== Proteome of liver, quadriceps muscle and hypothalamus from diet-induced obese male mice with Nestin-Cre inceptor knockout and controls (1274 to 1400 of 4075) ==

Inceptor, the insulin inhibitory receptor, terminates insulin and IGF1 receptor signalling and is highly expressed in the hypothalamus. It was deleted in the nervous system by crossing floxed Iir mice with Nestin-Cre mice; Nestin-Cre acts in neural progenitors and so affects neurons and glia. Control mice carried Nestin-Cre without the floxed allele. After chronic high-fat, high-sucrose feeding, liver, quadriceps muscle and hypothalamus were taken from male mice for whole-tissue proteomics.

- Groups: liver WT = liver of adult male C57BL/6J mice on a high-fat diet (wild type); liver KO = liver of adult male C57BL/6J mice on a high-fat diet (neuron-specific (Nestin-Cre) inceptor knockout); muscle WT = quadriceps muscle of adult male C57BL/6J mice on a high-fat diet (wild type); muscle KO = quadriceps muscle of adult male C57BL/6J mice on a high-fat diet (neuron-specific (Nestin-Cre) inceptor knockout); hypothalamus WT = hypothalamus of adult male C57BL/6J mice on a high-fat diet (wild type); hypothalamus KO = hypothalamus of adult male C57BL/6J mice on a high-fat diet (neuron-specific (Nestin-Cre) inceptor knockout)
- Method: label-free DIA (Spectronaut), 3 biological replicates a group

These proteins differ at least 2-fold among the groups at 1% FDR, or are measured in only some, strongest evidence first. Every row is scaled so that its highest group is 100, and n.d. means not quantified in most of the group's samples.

- Usp46 [P62069]  liver WT = 7, liver KO = 12, muscle WT = n.d., muscle KO = n.d., hypothalamus WT = 100, hypothalamus KO = 99
- Asb13 [Q8VBX0]  liver WT = 35, liver KO = 42, muscle WT = 70, muscle KO = 100, hypothalamus WT = 10, hypothalamus KO = 7
- Bcas3 [Q8CCN5]  liver WT = 7, liver KO = 15, muscle WT = 52, muscle KO = 48, hypothalamus WT = 100, hypothalamus KO = 95
- Coq5 [Q9CXI0]  liver WT = 14, liver KO = 13, muscle WT = 95, muscle KO = 100, hypothalamus WT = 16, hypothalamus KO = 17
- Pcm1 [Q9R0L6]  liver WT = 19, liver KO = 13, muscle WT = 74, muscle KO = 100, hypothalamus WT = 34, hypothalamus KO = 35
- Plg [P20918]  liver WT = 100, liver KO = 75, muscle WT = 58, muscle KO = 63, hypothalamus WT = 14, hypothalamus KO = 13
- Ptpn11 [P35235]  liver WT = 19, liver KO = 23, muscle WT = 65, muscle KO = 56, hypothalamus WT = 100, hypothalamus KO = 94
- Ppp1r9b [Q6R891]  liver WT = 3, liver KO = 3, muscle WT = n.d., muscle KO = n.d., hypothalamus WT = 100, hypothalamus KO = 91
- Dmac2l [Q9CRA7]  liver WT = 3, liver KO = 5, muscle WT = 100, muscle KO = 24, hypothalamus WT = 9, hypothalamus KO = 7
- Serac1 [Q3U213]  liver WT = 13, liver KO = 8, muscle WT = 100, muscle KO = 96, hypothalamus WT = 31, hypothalamus KO = 31
- Srpra [Q9DBG7]  liver WT = 71, liver KO = 57, muscle WT = 70, muscle KO = 100, hypothalamus WT = 16, hypothalamus KO = 13
- Asns [Q61024]  liver WT = 6, liver KO = 4, muscle WT = n.d., muscle KO = n.d., hypothalamus WT = 100, hypothalamus KO = 96
- F2 [P19221]  liver WT = 100, liver KO = 83, muscle WT = 77, muscle KO = 68, hypothalamus WT = 19, hypothalamus KO = 10
- Mgst3 [Q9CPU4]  liver WT = 11, liver KO = 10, muscle WT = 100, muscle KO = 71, hypothalamus WT = 23, hypothalamus KO = 32
- Ccdc141 [E9Q8Q6]  liver WT = 12, liver KO = 18, muscle WT = 98, muscle KO = 100, hypothalamus WT = 3, hypothalamus KO = 4
- Uba7 [Q9DBK7]  liver WT = 64, liver KO = 100, muscle WT = 26, muscle KO = 16, hypothalamus WT = 5, hypothalamus KO = 5
- Notch2 [O35516]  liver WT = 58, liver KO = 100, muscle WT = 10, muscle KO = 12, hypothalamus WT = 13, hypothalamus KO = 10
- Ivns1abp [Q920Q8]  liver WT = 72, liver KO = 71, muscle WT = 100, muscle KO = 85, hypothalamus WT = 16, hypothalamus KO = 16
- Pex14 [Q9R0A0]  liver WT = 100, liver KO = 99, muscle WT = 23, muscle KO = 15, hypothalamus WT = 26, hypothalamus KO = 23
- Ptpra [P18052]  liver WT = 19, liver KO = 10, muscle WT = n.d., muscle KO = n.d., hypothalamus WT = 96, hypothalamus KO = 100
- Csnk2a2 [O54833]  liver WT = 29, liver KO = 32, muscle WT = 17, muscle KO = 10, hypothalamus WT = 100, hypothalamus KO = 99
- Dmwd [Q08274]  liver WT = 5, liver KO = n.d., muscle WT = n.d., muscle KO = n.d., hypothalamus WT = 100, hypothalamus KO = 88
- Prdx6 [Q6GT24]  liver WT = 86, liver KO = 100, muscle WT = 17, muscle KO = 18, hypothalamus WT = 34, hypothalamus KO = 36
- Pld3 [O35405]  liver WT = 19, liver KO = 13, muscle WT = n.d., muscle KO = n.d., hypothalamus WT = 100, hypothalamus KO = 92
- Limch1 [A0A571BG24]  liver WT = 12, liver KO = 10, muscle WT = 86, muscle KO = 100, hypothalamus WT = 47, hypothalamus KO = 50
- Psd3 [Q2PFD7]  liver WT = 6, liver KO = 5, muscle WT = 2, muscle KO = n.d., hypothalamus WT = 98, hypothalamus KO = 100
- 2310061I04Rik [B8JJ66]  liver WT = 14, liver KO = 13, muscle WT = 100, muscle KO = 92, hypothalamus WT = 62, hypothalamus KO = 56
- Gng12 [Q9DAS9]  liver WT = 48, liver KO = 25, muscle WT = 13, muscle KO = 7, hypothalamus WT = 86, hypothalamus KO = 100
- Gc [P21614]  liver WT = 98, liver KO = 98, muscle WT = 100, muscle KO = 91, hypothalamus WT = 20, hypothalamus KO = 15
- Kif21a [Q9QXL2]  liver WT = 25, liver KO = 28, muscle WT = 5, muscle KO = 6, hypothalamus WT = 99, hypothalamus KO = 100
- Bad [Q61337]  liver WT = 39, liver KO = 40, muscle WT = 9, muscle KO = 15, hypothalamus WT = 99, hypothalamus KO = 100
- Scamp3 [O35609]  liver WT = 44, liver KO = 40, muscle WT = 13, muscle KO = 12, hypothalamus WT = 100, hypothalamus KO = 99
- Wdr6 [Q99ME2]  liver WT = 19, liver KO = 16, muscle WT = n.d., muscle KO = n.d., hypothalamus WT = 100, hypothalamus KO = 84
- Clpx [Q9JHS4]  liver WT = 79, liver KO = 100, muscle WT = 31, muscle KO = 32, hypothalamus WT = 15, hypothalamus KO = 15
- Dag1 [Q62165]  liver WT = 21, liver KO = 20, muscle WT = 92, muscle KO = 100, hypothalamus WT = 25, hypothalamus KO = 23
- Hm13 [Q9D8V0]  liver WT = 100, liver KO = 83, muscle WT = 35, muscle KO = 28, hypothalamus WT = 15, hypothalamus KO = 16
- Capn5 [O08688]  liver WT = 8, liver KO = 4, muscle WT = n.d., muscle KO = n.d., hypothalamus WT = 79, hypothalamus KO = 100
- Cct7 [P80313]  liver WT = 47, liver KO = 46, muscle WT = 18, muscle KO = 21, hypothalamus WT = 100, hypothalamus KO = 98
- Rps4x [P62702]  liver WT = 79, liver KO = 100, muscle WT = 59, muscle KO = 56, hypothalamus WT = 17, hypothalamus KO = 16
- Itga6 [Q61739]  liver WT = 8, liver KO = 12, muscle WT = 100, muscle KO = 86, hypothalamus WT = 15, hypothalamus KO = 16
- Rps23 [P62267]  liver WT = 80, liver KO = 100, muscle WT = 41, muscle KO = 55, hypothalamus WT = 12, hypothalamus KO = 12
- Rpl29 [P47915]  liver WT = 100, liver KO = 81, muscle WT = 41, muscle KO = 25, hypothalamus WT = 10, hypothalamus KO = 18
- Mbnl1 [Q9JKP5]  liver WT = 29, liver KO = 29, muscle WT = 94, muscle KO = 100, hypothalamus WT = 16, hypothalamus KO = 13
- Ccdc6 [D3YZP9]  liver WT = 11, liver KO = 9, muscle WT = 9, muscle KO = n.d., hypothalamus WT = 100, hypothalamus KO = 96
- Srsf1 [Q6PDM2]  liver WT = 38, liver KO = 29, muscle WT = 7, muscle KO = 6, hypothalamus WT = 97, hypothalamus KO = 100
- Ythdf3 [Q8BYK6]  liver WT = 58, liver KO = 100, muscle WT = 43, muscle KO = 4, hypothalamus WT = 29, hypothalamus KO = 25
- Arl6 [O88848]  liver WT = 7, liver KO = 7, muscle WT = 11, muscle KO = 18, hypothalamus WT = 100, hypothalamus KO = 89
- Nt5c3b [Q3UFY7]  liver WT = 13, liver KO = 19, muscle WT = 57, muscle KO = 68, hypothalamus WT = 95, hypothalamus KO = 100
- Chdh [Q8BJ64]  liver WT = 100, liver KO = 99, muscle WT = n.d., muscle KO = n.d., hypothalamus WT = 7, hypothalamus KO = 8
- Ybx1 [P62960]  liver WT = 99, liver KO = 100, muscle WT = 39, muscle KO = 27, hypothalamus WT = 12, hypothalamus KO = 17
- Mvd [Q99JF5]  liver WT = 100, liver KO = 48, muscle WT = n.d., muscle KO = n.d., hypothalamus WT = 8, hypothalamus KO = 9
- Dvl1 [P51141]  liver WT = 7, liver KO = n.d., muscle WT = n.d., muscle KO = n.d., hypothalamus WT = 100, hypothalamus KO = 94
- Mrps24 [Q9CQV5]  liver WT = 54, liver KO = 94, muscle WT = 100, muscle KO = 90, hypothalamus WT = 18, hypothalamus KO = 15
- Hacl1 [Q9QXE0]  liver WT = 100, liver KO = 70, muscle WT = n.d., muscle KO = n.d., hypothalamus WT = 6, hypothalamus KO = 7
- Dhrs4 [Q99LB2]  liver WT = 100, liver KO = 98, muscle WT = 13, muscle KO = 25, hypothalamus WT = 9, hypothalamus KO = 8
- Rpl37a [P61514]  liver WT = 100, liver KO = 94, muscle WT = 17, muscle KO = 31, hypothalamus WT = 15, hypothalamus KO = 13
- Tmem132e [Q6IEE6]  liver WT = 6, liver KO = 14, muscle WT = n.d., muscle KO = n.d., hypothalamus WT = 100, hypothalamus KO = 82
- Btf3 [Q64152]  liver WT = 46, liver KO = 47, muscle WT = 96, muscle KO = 100, hypothalamus WT = 15, hypothalamus KO = 15
- Atl1 [Q8BH66]  liver WT = 4, liver KO = 6, muscle WT = 18, muscle KO = n.d., hypothalamus WT = 99, hypothalamus KO = 100
- Mterf2 [Q8BKY8]  liver WT = 12, liver KO = 16, muscle WT = 100, muscle KO = 100, hypothalamus WT = 44, hypothalamus KO = 34
- Gmfb [Q9CQI3]  liver WT = 10, liver KO = 7, muscle WT = n.d., muscle KO = n.d., hypothalamus WT = 80, hypothalamus KO = 100
- Rcn1 [Q05186]  liver WT = 14, liver KO = 6, muscle WT = n.d., muscle KO = n.d., hypothalamus WT = 100, hypothalamus KO = 99
- Adhfe1 [Q8R0N6]  liver WT = 85, liver KO = 100, muscle WT = 30, muscle KO = 31, hypothalamus WT = 10, hypothalamus KO = 11
- Rpl10 [Q6ZWV3]  liver WT = 86, liver KO = 100, muscle WT = 48, muscle KO = 57, hypothalamus WT = 15, hypothalamus KO = 13
- Ppp1cb [P62141]  liver WT = 15, liver KO = 11, muscle WT = 40, muscle KO = 43, hypothalamus WT = 94, hypothalamus KO = 100
- Rps15a [P62245]  liver WT = 100, liver KO = 90, muscle WT = 32, muscle KO = 36, hypothalamus WT = 23, hypothalamus KO = 20
- Ttr [P07309]  liver WT = 54, liver KO = 50, muscle WT = 88, muscle KO = 100, hypothalamus WT = 19, hypothalamus KO = 10
- Stk16 [O88697]  liver WT = 67, liver KO = 100, muscle WT = 26, muscle KO = 18, hypothalamus WT = 16, hypothalamus KO = 13
- Ntmt1 [Q8R2U4]  liver WT = 12, liver KO = 9, muscle WT = 100, muscle KO = 73, hypothalamus WT = 12, hypothalamus KO = 10
- Prkar2a [A0A0A6YX73]  liver WT = 16, liver KO = 18, muscle WT = 68, muscle KO = 83, hypothalamus WT = 100, hypothalamus KO = 89
- Acyp1 [P56376]  liver WT = 15, liver KO = 20, muscle WT = 88, muscle KO = 100, hypothalamus WT = 55, hypothalamus KO = 62
- Tomm70 [Q9CZW5]  liver WT = 34, liver KO = 31, muscle WT = 19, muscle KO = 22, hypothalamus WT = 98, hypothalamus KO = 100
- Entpd1 [P55772]  liver WT = 31, liver KO = 30, muscle WT = 100, muscle KO = 94, hypothalamus WT = 33, hypothalamus KO = 10
- Ddost [O54734]  liver WT = 100, liver KO = 83, muscle WT = 29, muscle KO = 31, hypothalamus WT = 20, hypothalamus KO = 21
- Ube2q1 [Q7TSS2]  liver WT = 26, liver KO = 31, muscle WT = 11, muscle KO = 7, hypothalamus WT = 100, hypothalamus KO = 100
- Cope [O89079]  liver WT = 100, liver KO = 94, muscle WT = 13, muscle KO = 17, hypothalamus WT = 47, hypothalamus KO = 44
- Myo1d [Q5SYD0]  liver WT = 23, liver KO = 23, muscle WT = 14, muscle KO = 17, hypothalamus WT = 74, hypothalamus KO = 100
- Suclg1 [Q9WUM5]  liver WT = 32, liver KO = 39, muscle WT = 93, muscle KO = 100, hypothalamus WT = 17, hypothalamus KO = 17
- Cemip2 [Q5FWI3]  liver WT = 56, liver KO = 76, muscle WT = 100, muscle KO = 71, hypothalamus WT = 16, hypothalamus KO = 8
- Dlg3 [P70175]  liver WT = 5, liver KO = 7, muscle WT = n.d., muscle KO = n.d., hypothalamus WT = 100, hypothalamus KO = 95
- Hrg [Q9ESB3]  liver WT = 89, liver KO = 69, muscle WT = 100, muscle KO = 95, hypothalamus WT = 21, hypothalamus KO = 15
- Afg1l [Q3V384]  liver WT = 25, liver KO = 30, muscle WT = 82, muscle KO = 100, hypothalamus WT = 14, hypothalamus KO = 14
- Usp19 [Q3UJD6]  liver WT = 20, liver KO = 21, muscle WT = 100, muscle KO = 51, hypothalamus WT = 16, hypothalamus KO = 12
- Prxl2b [Q9DB60]  liver WT = 16, liver KO = 14, muscle WT = 94, muscle KO = 94, hypothalamus WT = 98, hypothalamus KO = 100
- Sgip1 [Q8VD37]  liver WT = 2, liver KO = 38, muscle WT = n.d., muscle KO = 30, hypothalamus WT = 72, hypothalamus KO = 100
- Arhgef7 [Q9ES28]  liver WT = 15, liver KO = 16, muscle WT = 31, muscle KO = 25, hypothalamus WT = 100, hypothalamus KO = 91
- Mib1 [Q80SY4]  liver WT = 99, liver KO = 100, muscle WT = 20, muscle KO = 16, hypothalamus WT = 31, hypothalamus KO = 26
- Rprd1a [Q8VDS4]  liver WT = 4, liver KO = n.d., muscle WT = n.d., muscle KO = n.d., hypothalamus WT = 100, hypothalamus KO = 86
- Snx4 [Q91YJ2]  liver WT = 13, liver KO = 12, muscle WT = 20, muscle KO = n.d., hypothalamus WT = 100, hypothalamus KO = 99
- Abhd6 [Q8R2Y0]  liver WT = 93, liver KO = 100, muscle WT = 22, muscle KO = 19, hypothalamus WT = 32, hypothalamus KO = 40
- Tmx1 [Q8VBT0]  liver WT = 32, liver KO = 30, muscle WT = n.d., muscle KO = 11, hypothalamus WT = 90, hypothalamus KO = 100
- Traf3 [Q60803]  liver WT = n.d., liver KO = n.d., muscle WT = 13, muscle KO = 11, hypothalamus WT = 100, hypothalamus KO = 89
- Mtpn [P62774]  liver WT = 32, liver KO = 52, muscle WT = n.d., muscle KO = 5, hypothalamus WT = 97, hypothalamus KO = 100
- Prorsd1 [Q9D820]  liver WT = 35, liver KO = 34, muscle WT = 100, muscle KO = 68, hypothalamus WT = 12, hypothalamus KO = 12
- Rab7a [P51150]  liver WT = 24, liver KO = 21, muscle WT = 30, muscle KO = 36, hypothalamus WT = 95, hypothalamus KO = 100
- Golm2 [Q6P2L7]  liver WT = 8, liver KO = 15, muscle WT = n.d., muscle KO = n.d., hypothalamus WT = 100, hypothalamus KO = 72
- Atpaf1 [Q811I0]  liver WT = 10, liver KO = 12, muscle WT = 55, muscle KO = 59, hypothalamus WT = 86, hypothalamus KO = 100
- Arrb1 [Q8BWG8]  liver WT = 11, liver KO = 6, muscle WT = n.d., muscle KO = n.d., hypothalamus WT = 98, hypothalamus KO = 100
- Bpnt2 [Q80V26]  liver WT = 17, liver KO = 21, muscle WT = 100, muscle KO = 88, hypothalamus WT = 65, hypothalamus KO = 62
- Tars1 [Q9D0R2]  liver WT = 100, liver KO = 84, muscle WT = 29, muscle KO = 28, hypothalamus WT = 21, hypothalamus KO = 21
- Pnmal2 [G3X9N3]  liver WT = n.d., liver KO = 4, muscle WT = n.d., muscle KO = n.d., hypothalamus WT = 100, hypothalamus KO = 100
- Cyth1 [Q9QX11]  liver WT = 6, liver KO = 18, muscle WT = 63, muscle KO = 100, hypothalamus WT = 29, hypothalamus KO = 30
- Hdgfl2 [Q3UMU9]  liver WT = 23, liver KO = 25, muscle WT = 8, muscle KO = n.d., hypothalamus WT = 92, hypothalamus KO = 100
- Lgmn [O89017]  liver WT = 100, liver KO = 99, muscle WT = 18, muscle KO = 22, hypothalamus WT = 26, hypothalamus KO = 22
- Ranbp1 [P34022]  liver WT = 18, liver KO = 24, muscle WT = 11, muscle KO = 14, hypothalamus WT = 100, hypothalamus KO = 93
- Adi1 [Q99JT9]  liver WT = 100, liver KO = 92, muscle WT = 30, muscle KO = 29, hypothalamus WT = 19, hypothalamus KO = 17
- Nrap [Q80XB4]  liver WT = n.d., liver KO = n.d., muscle WT = 37, muscle KO = 100, hypothalamus WT = 3, hypothalamus KO = n.d.
- Adcy1 [O88444]  liver WT = n.d., liver KO = n.d., muscle WT = 92, muscle KO = 100, hypothalamus WT = 9, hypothalamus KO = 16
- Itih1 [Q61702]  liver WT = 81, liver KO = 67, muscle WT = 100, muscle KO = 84, hypothalamus WT = 8, hypothalamus KO = 11
- Abhd5 [Q9DBL9]  liver WT = 59, liver KO = 94, muscle WT = 100, muscle KO = 75, hypothalamus WT = 6, hypothalamus KO = 10
- Tnik [B2RQ80]  liver WT = 13, liver KO = 14, muscle WT = 17, muscle KO = 12, hypothalamus WT = 100, hypothalamus KO = 93
- Stam [P70297]  liver WT = 20, liver KO = 3, muscle WT = n.d., muscle KO = n.d., hypothalamus WT = 100, hypothalamus KO = 96
- Stx7 [O70439]  liver WT = 8, liver KO = 8, muscle WT = n.d., muscle KO = n.d., hypothalamus WT = 100, hypothalamus KO = 96
- Stk24 [Q99KH8]  liver WT = 13, liver KO = 12, muscle WT = n.d., muscle KO = n.d., hypothalamus WT = 79, hypothalamus KO = 100
- Endog [O08600]  liver WT = 60, liver KO = 57, muscle WT = 100, muscle KO = 85, hypothalamus WT = 15, hypothalamus KO = 14
- Maged1 [Q9QYH6]  liver WT = 5, liver KO = 5, muscle WT = n.d., muscle KO = n.d., hypothalamus WT = 100, hypothalamus KO = 84
- Dcun1d2 [Q8BZJ7]  liver WT = 10, liver KO = 8, muscle WT = 43, muscle KO = 100, hypothalamus WT = 20, hypothalamus KO = 18
- Trappc9 [Q3U0M1]  liver WT = 16, liver KO = 18, muscle WT = 55, muscle KO = 64, hypothalamus WT = 100, hypothalamus KO = 100
- Parva [Q9EPC1]  liver WT = 73, liver KO = 100, muscle WT = 41, muscle KO = 34, hypothalamus WT = 9, hypothalamus KO = 8
- Casp6 [O08738]  liver WT = 16, liver KO = 100, muscle WT = n.d., muscle KO = 4, hypothalamus WT = 3, hypothalamus KO = 2
- Ano10 [Q8BH79]  liver WT = 16, liver KO = 11, muscle WT = 100, muscle KO = 78, hypothalamus WT = 26, hypothalamus KO = 28
- Gabarapl1 [Q8R3R8]  liver WT = 43, liver KO = 29, muscle WT = 12, muscle KO = 14, hypothalamus WT = 100, hypothalamus KO = 98
- Cul3 [Q9JLV5]  liver WT = 26, liver KO = 19, muscle WT = 67, muscle KO = 62, hypothalamus WT = 100, hypothalamus KO = 99
- Trim32 [Q8CH72]  liver WT = 13, liver KO = 19, muscle WT = 35, muscle KO = 43, hypothalamus WT = 100, hypothalamus KO = 95
- Kif3a [P28741]  liver WT = 6, liver KO = 10, muscle WT = n.d., muscle KO = n.d., hypothalamus WT = 100, hypothalamus KO = 98
- Rab6a [P35279]  liver WT = 23, liver KO = 18, muscle WT = 12, muscle KO = 12, hypothalamus WT = 100, hypothalamus KO = 97
- Rap2b [P61226]  liver WT = 19, liver KO = 3, muscle WT = n.d., muscle KO = n.d., hypothalamus WT = 92, hypothalamus KO = 100